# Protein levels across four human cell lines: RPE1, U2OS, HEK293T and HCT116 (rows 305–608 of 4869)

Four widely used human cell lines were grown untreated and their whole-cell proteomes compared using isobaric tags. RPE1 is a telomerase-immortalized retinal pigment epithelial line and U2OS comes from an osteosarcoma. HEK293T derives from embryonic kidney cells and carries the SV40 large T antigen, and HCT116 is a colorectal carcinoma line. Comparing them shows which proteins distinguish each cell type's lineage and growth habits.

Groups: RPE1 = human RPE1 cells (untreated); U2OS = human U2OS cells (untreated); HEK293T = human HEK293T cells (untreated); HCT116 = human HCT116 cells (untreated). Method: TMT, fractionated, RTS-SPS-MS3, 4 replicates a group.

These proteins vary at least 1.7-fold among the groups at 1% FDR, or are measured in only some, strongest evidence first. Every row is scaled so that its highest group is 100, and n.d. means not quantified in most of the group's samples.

| gene | RPE1 | U2OS | HEK293T | HCT116 |
| --- | --- | --- | --- | --- |
| DNAJA4 | 5 | 39 | 5 | 100 |
| CPPED1 | 6 | 100 | 33 | 34 |
| NFASC | 100 | 64 | 7 | 4 |
| PLXNA2 | 100 | 40 | 36 | 6 |
| MST1R | 7 | 4 | 6 | 100 |
| PTX3 | 100 | 15 | 4 | 3 |
| CBR3 | 100 | 9 | 7 | 5 |
| SH3BP4 | 100 | 41 | 8 | 13 |
| EPHX2 | 8 | 37 | 48 | 100 |
| ITGB5 | 100 | 61 | 6 | 27 |
| HMGN5 | 7 | 33 | 100 | 11 |
| MAOB | 6 | 25 | 6 | 100 |
| DUSP9 | 5 | 30 | 100 | 72 |
| DNAJC15 | 61 | 50 | 4 | 100 |
| EZHIP | 4 | 100 | 4 | 3 |
| GPRC5A | 58 | 82 | 8 | 100 |
| CELSR1 | 100 | 5 | 28 | 32 |
| TSPYL5 | 7 | 100 | 2 | 1 |
| MRC2 | 84 | 100 | 10 | 6 |
| CADM3 | 3 | 100 | 3 | 2 |
| SLC6A15 | 11 | 10 | 100 | 3 |
| GLUL | 31 | 6 | 100 | 28 |
| ZSCAN18 | 45 | 100 | 9 | 3 |
| GSTM3 | 58 | 67 | 100 | 5 |
| PTGFRN | 9 | 65 | 53 | 100 |
| GSTM1 | 100 | 4 | 6 | 3 |
| FOSL1 | 100 | 33 | 6 | 52 |
| PARP12 | 82 | 100 | 6 | 68 |
| CBS | 15 | 22 | 100 | 3 |
| QPRT | 6 | 100 | 15 | 3 |
| GPC1 | 36 | 100 | 7 | 30 |
| TNFAIP2 | 97 | 45 | 9 | 100 |
| SP110 | 100 | 55 | 8 | 39 |
| MAGEA4 | 1 | 100 | 1 | <1 |
| CSRP1 | 91 | 100 | 4 | 18 |
| PRAME | 4 | 100 | 13 | 29 |
| SERPINB5 | 4 | 11 | 6 | 100 |
| HOOK1 | 5 | 6 | 100 | 82 |
| COL12A1 | 53 | 100 | 5 | 23 |
| CHST3 | 100 | 29 | 7 | 12 |
| MT1E | 100 | 95 | 3 | 43 |
| WNT5A | 100 | 47 | 33 | 5 |
| SDC1 | 100 | 43 | 4 | 26 |
| FLNC | 90 | 100 | 7 | 11 |
| PSMB8 | 100 | 62 | 6 | 6 |
| SLC2A1 | 100 | 25 | 7 | 34 |
| SNCB | 5 | 100 | 61 | 81 |
| SYNPO | 41 | 100 | 4 | 3 |
| MSLN | 19 | 69 | 7 | 100 |
| ANXA2 | 89 | 100 | 8 | 54 |
| AKAP12 | 22 | 7 | 10 | 100 |
| SMTN | 100 | 48 | 9 | 28 |
| ETHE1 | 100 | 55 | 7 | 18 |
| GRB7 | 20 | 6 | 5 | 100 |
| TNS2 | 100 | 55 | 7 | 20 |
| PHF14 | 71 | 100 | 90 | 8 |
| CPA4 | 70 | 100 | 5 | 13 |
| TOM1L1 | 54 | 8 | 76 | 100 |
| PARVG | 4 | 100 | 4 | 3 |
| MSRB3 | 100 | 40 | 13 | 8 |
| SULT1A1 | 5 | 71 | 30 | 100 |
| GSTM2 | 39 | 4 | 100 | 2 |
| ARL4C | 100 | 37 | 9 | 7 |
| CD40 | 2 | 100 | 5 | 23 |
| TUBA4A | 100 | 65 | 8 | 71 |
| FNDC3B | 100 | 39 | 9 | 20 |
| CALB2 | 3 | 100 | 3 | 4 |
| NES | 18 | 100 | 7 | 7 |
| VAMP8 | 6 | 16 | 35 | 100 |
| RIOX1 | 57 | 100 | 4 | 15 |
| TRIM47 | 9 | 47 | 13 | 100 |
| CDC42BPG | 5 | 23 | 11 | 100 |
| MAOA | 3 | 100 | 5 | 22 |
| DPYSL2 | 100 | 42 | 12 | 11 |
| AKT3 | 100 | 78 | 71 | 8 |
| ITGB4 | 4 | 6 | 3 | 100 |
| PAXIP1 | 44 | 6 | 100 | 35 |
| NF1 | 83 | 100 | 73 | 9 |
| TGFBI | 100 | 11 | 5 | 5 |
| ARAP3 | 100 | 90 | 9 | 51 |
| GPC4 | 6 | 100 | 48 | 31 |
| LGALS3BP | 12 | 57 | 8 | 100 |
| MAGEA1 | 3 | 100 | 2 | 2 |
| STARD13 | 100 | 62 | 14 | 9 |
| CARMIL2 | 9 | 56 | 44 | 100 |
| CPT1A | 78 | 5 | 22 | 100 |
| LRCH2 | 34 | 24 | 100 | 4 |
| TYMP | 5 | 5 | 8 | 100 |
| SLC16A3 | 100 | 5 | 3 | 82 |
| SYNC | 100 | 15 | 9 | 7 |
| H1-0 | 4 | 100 | 13 | 41 |
| CTSB | 100 | 65 | 7 | 17 |
| AMOT | 6 | 12 | 100 | 9 |
| HPCAL1 | 100 | 16 | 8 | 34 |
| COL6A2 | 8 | 100 | 20 | 60 |
| DPP7 | 75 | 41 | 6 | 100 |
| HSPA4L | 29 | 6 | 100 | 43 |
| TRIM16 | 100 | 63 | 8 | 43 |
| PKP3 | 4 | 6 | 6 | 100 |
| AASS | 59 | 37 | 100 | 9 |
| MET | 100 | 23 | 10 | 55 |
| CAV2 | 52 | 21 | 5 | 100 |
| ITGAV | 100 | 69 | 9 | 23 |
| SPART | 100 | 34 | 91 | 5 |
| S100A4 | 4 | 7 | 6 | 100 |
| KITLG | 6 | 5 | 7 | 100 |
| PARP14 | 82 | 100 | 9 | 54 |
| SUSD5 | 100 | 94 | 87 | 6 |
| MYO18B | 5 | 100 | 6 | 6 |
| KMT2C | 40 | 17 | 100 | 5 |
| CDC42EP3 | 100 | 27 | 12 | 9 |
| ALDH1L2 | 5 | 52 | 100 | 5 |
| LIMCH1 | 100 | 63 | 9 | 8 |
| MYO1D | 9 | 43 | 86 | 100 |
| ROBO1 | 79 | 100 | 59 | 7 |
| STAT5B | 66 | 61 | 100 | 6 |
| MID1 | 80 | 8 | 100 | 91 |
| ARHGAP31 | 78 | 100 | 13 | 7 |
| ARHGEF5 | 46 | 16 | 5 | 100 |
| SH2D4A | 100 | 5 | 11 | 58 |
| PRKCQ | 5 | 100 | 53 | 21 |
| IL18 | 3 | 100 | 3 | 20 |
| ALCAM | 100 | 63 | 11 | 14 |
| NEFM | 31 | 14 | 100 | 4 |
| SPRY4 | 20 | 7 | 9 | 100 |
| EEF1AKMT1 | 100 | 9 | 88 | 87 |
| PDE2A | 9 | 100 | 3 | 12 |
| GPAT2 | 2 | 10 | 3 | 100 |
| MAGEC1 | 2 | 100 | 2 | 1 |
| ABAT | 6 | 100 | 43 | 22 |
| FGF2 | 100 | 13 | 8 | 6 |
| ACSL5 | 7 | 6 | 6 | 100 |
| OAS3 | 53 | 24 | 7 | 100 |
| HLA-A | 100 | 5 | 3 | 83 |
| DYNC2H1 | 42 | 17 | 100 | 8 |
| ZBTB10 | 10 | 58 | 100 | 43 |
| ARHGAP27 | 16 | 6 | 21 | 100 |
| CT45A5 | 4 | 100 | 5 | 4 |
| TARBP1 | 35 | 8 | 100 | 5 |
| PPL | 7 | 5 | 6 | 100 |
| SNCG | 5 | 49 | 8 | 100 |
| JPH1 | 7 | 24 | 100 | 90 |
| L1CAM | 5 | 100 | 5 | 15 |
| ADD2 | 94 | 19 | 100 | 6 |
| TGIF2LX | 6 | 100 | 5 | 4 |
| OCIAD2 | 29 | 100 | 5 | 24 |
| ID1 | 30 | 78 | 7 | 100 |
| PDLIM7 | 100 | 45 | 9 | 22 |
| IFI35 | 100 | 6 | 8 | 23 |
| MGST1 | 100 | 11 | 5 | 44 |
| LGALS3 | 100 | 51 | 7 | 82 |
| FAM111B | 90 | 100 | 8 | 37 |
| ELFN2 | 38 | 100 | 8 | 87 |
| TMOD1 | 5 | 49 | 100 | 21 |
| SLIT2 | 5 | 9 | 100 | 4 |
| DCBLD2 | 100 | 45 | 11 | 86 |
| COL5A2 | 100 | 68 | 6 | 6 |
| SKI | 25 | 8 | 42 | 100 |
| ISG15 | 45 | 33 | 6 | 100 |
| FSCN1 | 100 | 99 | 9 | 57 |
| CCND1 | 100 | 51 | 6 | 78 |
| CRYAB | 10 | 100 | 3 | 9 |
| RBMS3 | 100 | 74 | 14 | 8 |
| TRIM72 | 5 | 5 | 5 | 100 |
| KRT18 | 40 | 28 | 6 | 100 |
| SPANXB1 | 10 | 100 | 5 | 5 |
| CLU | 4 | 100 | 4 | 32 |
| GAS2L1 | 65 | 100 | 8 | 34 |
| SQOR | 100 | 10 | 6 | 26 |
| PLCG2 | 10 | 35 | 40 | 100 |
| VASP | 100 | 65 | 12 | 34 |
| GMDS | 74 | 51 | 100 | 9 |
| S100A6 | 100 | 14 | 5 | 82 |
| MGARP | 17 | 4 | 100 | 3 |
| ABCC2 | 6 | 4 | 4 | 100 |
| ATL1 | 7 | 100 | 38 | 18 |
| ABCB1 | 6 | 100 | 61 | 10 |
| CRACR2A | 7 | 100 | 25 | 72 |
| EHD2 | 100 | 24 | 11 | 31 |
| ZEB1 | 76 | 100 | 70 | 10 |
| VCAN | 100 | 3 | 6 | 10 |
| CLIC2 | 7 | 100 | 6 | 5 |
| KCNN4 | 61 | 100 | 6 | 38 |
| DOCK11 | 33 | 24 | 100 | 5 |
| ERICH5 | 6 | 5 | 64 | 100 |
| DCAF8L2 | 6 | 100 | 7 | 6 |
| XIRP1 | 13 | 100 | 17 | 6 |
| TIMP1 | 20 | 100 | 6 | 17 |
| PHLDA2 | 56 | 14 | 5 | 100 |
| STMN3 | 6 | 24 | 38 | 100 |
| HLA-C | 15 | 56 | 10 | 100 |
| GAS6 | 100 | 24 | 6 | 24 |
| FLNA | 100 | 54 | 11 | 21 |
| CCDC8 | 2 | 14 | 100 | 2 |
| MYO5B | 9 | 48 | 22 | 100 |
| SEPTIN5 | 9 | 100 | 14 | 10 |
| MAP1A | 100 | 76 | 23 | 11 |
| TPST2 | 52 | 100 | 18 | 8 |
| SMAP1 | 68 | 100 | 75 | 8 |
| KLC3 | 8 | 17 | 19 | 100 |
| COL4A1 | 100 | 82 | 14 | 3 |
| QSOX1 | 100 | 26 | 10 | 17 |
| CPVL | 3 | 4 | 100 | 24 |
| CGAS | 2 | 100 | 1 | n.d. |
| STC2 | 100 | 3 | 7 | 7 |
| ARID3A | 8 | 27 | 100 | 22 |
| FMNL1 | 63 | 100 | 8 | 11 |
| ZNF703 | 19 | 13 | 100 | 5 |
| PTER | 9 | 61 | 68 | 100 |
| PAPSS2 | 100 | 33 | 9 | 9 |
| TIMM17B | 30 | 58 | 100 | 6 |
| ANXA3 | 15 | 14 | 4 | 100 |
| DNAJC12 | 5 | 9 | 100 | 19 |
| SORBS2 | 100 | 35 | 9 | 7 |
| PRSS23 | 100 | 2 | 2 | 2 |
| EPG5 | 100 | 30 | 12 | 19 |
| MNX1 | 2 | 3 | 100 | 39 |
| STING1 | 100 | 6 | 4 | 28 |
| KIF7 | 33 | 56 | 100 | 8 |
| SULT1A3 | 9 | 44 | 18 | 100 |
| AREG | 4 | 10 | 4 | 100 |
| CD109 | 100 | 62 | 13 | 92 |
| RAC2 | 9 | 58 | 11 | 100 |
| EVA1B | 100 | 4 | 15 | 56 |
| ELFN1 | 13 | 100 | 5 | 24 |
| DDB2 | 10 | 100 | 15 | 49 |
| GNB4 | 86 | 100 | 53 | 9 |
| MICB | 13 | 7 | 10 | 100 |
| EVPL | 4 | 3 | 5 | 100 |
| PHLDA1 | 75 | 13 | 6 | 100 |
| FRMD6 | 100 | 52 | 12 | 11 |
| DACH1 | 5 | 6 | 100 | 5 |
| B4GAT1 | 74 | 20 | 100 | 10 |
| AP1S3 | 26 | 11 | 17 | 100 |
| ZFHX4 | 73 | 26 | 100 | 7 |
| NUB1 | 59 | 12 | 100 | 54 |
| LRRN1 | 17 | 100 | 4 | 3 |
| BSCL2 | 100 | 9 | 41 | 52 |
| TFAP2A | 45 | 5 | 100 | 27 |
| GRHL2 | 13 | 7 | 9 | 100 |
| ARHGAP4 | 6 | 6 | 7 | 100 |
| RPS6KA5 | 12 | 21 | 63 | 100 |
| MT1L | 94 | 100 | 5 | 68 |
| CDKN2A | 40 | 4 | 100 | 2 |
| IRS4 | 2 | 2 | 100 | 2 |
| ANPEP | 100 | 9 | 6 | 6 |
| DSC2 | 14 | 12 | 50 | 100 |
| RAPH1 | 100 | 30 | 15 | 11 |
| AXL | 100 | 54 | 9 | 12 |
| RAB39B | 27 | 100 | 96 | 8 |
| SALL2 | 20 | 40 | 100 | 5 |
| FAT1 | 31 | 17 | 9 | 100 |
| SV2A | 90 | 100 | 30 | 8 |
| SIRPA | 100 | 80 | 10 | 27 |
| LPCAT2 | 100 | 3 | 11 | 11 |
| SORBS3 | 100 | 42 | 12 | 42 |
| MICAL1 | 100 | 6 | 12 | 25 |
| NMRAL1 | 100 | 5 | 40 | 93 |
| HTATIP2 | 5 | 100 | 23 | 57 |
| CD59 | 100 | 36 | 7 | 9 |
| SH3BGRL3 | 100 | 37 | 9 | 18 |
| ENO2 | 100 | 73 | 11 | 24 |
| HERC5 | 20 | 9 | 100 | 62 |
| MOXD1 | 100 | 81 | 43 | 9 |
| RAB25 | 10 | 6 | 7 | 100 |
| EFNB2 | 100 | 3 | 39 | 40 |
| SLFN5 | 100 | 38 | 12 | 32 |
| OCLN | 12 | 98 | 92 | 100 |
| RHOF | 8 | 44 | 11 | 100 |
| GLDC | 7 | 4 | 100 | 12 |
| BCAM | 23 | 100 | 8 | 14 |
| MARCKS | 100 | 2 | 22 | 7 |
| ALDH1A3 | 94 | 4 | 4 | 100 |
| CDH4 | 99 | 100 | 53 | 10 |
| UNC13D | 6 | 100 | 6 | 17 |
| CTSZ | 42 | 100 | 6 | 38 |
| MAP9 | 75 | 62 | 100 | 11 |
| CCN2 | 100 | 80 | 7 | 9 |
| FAM83B | 10 | 11 | 25 | 100 |
| HSD17B8 | 9 | 44 | 56 | 100 |
| CYP1B1 | 100 | 4 | 3 | 3 |
| PDP1 | 19 | 16 | 10 | 100 |
| ENC1 | 61 | 100 | 8 | 16 |
| GSDME | 100 | 86 | 10 | 13 |
| ADIRF | <1 | <1 | 1 | 100 |
| KIAA1217 | 31 | 100 | 10 | 26 |
| PALM3 | 10 | 100 | 52 | 63 |
| EGFR | 100 | 8 | 8 | 47 |
| LRBA | 47 | 14 | 55 | 100 |
| PDE4B | 8 | 14 | 6 | 100 |
| GPR39 | 50 | 100 | 9 | 19 |
| CELF2 | 9 | 20 | 100 | 7 |
| DGKA | 100 | 32 | 13 | 29 |
| MEST | 100 | 4 | 3 | 9 |
| IGF2BP1 | 9 | 3 | 100 | 2 |
| SLAIN1 | 5 | 19 | 100 | 3 |
| TMX3 | 100 | 66 | 26 | 13 |
| WWC2 | 100 | 97 | 37 | 13 |
| CLMN | 10 | 48 | 35 | 100 |
| P3H3 | 100 | 36 | 12 | 13 |
| OCC1 | 100 | 17 | 8 | 11 |
| SMPD1 | 100 | 27 | 16 | 11 |
| LAMB3 | 13 | 100 | 6 | 50 |
| FHL1 | 12 | 100 | 76 | 9 |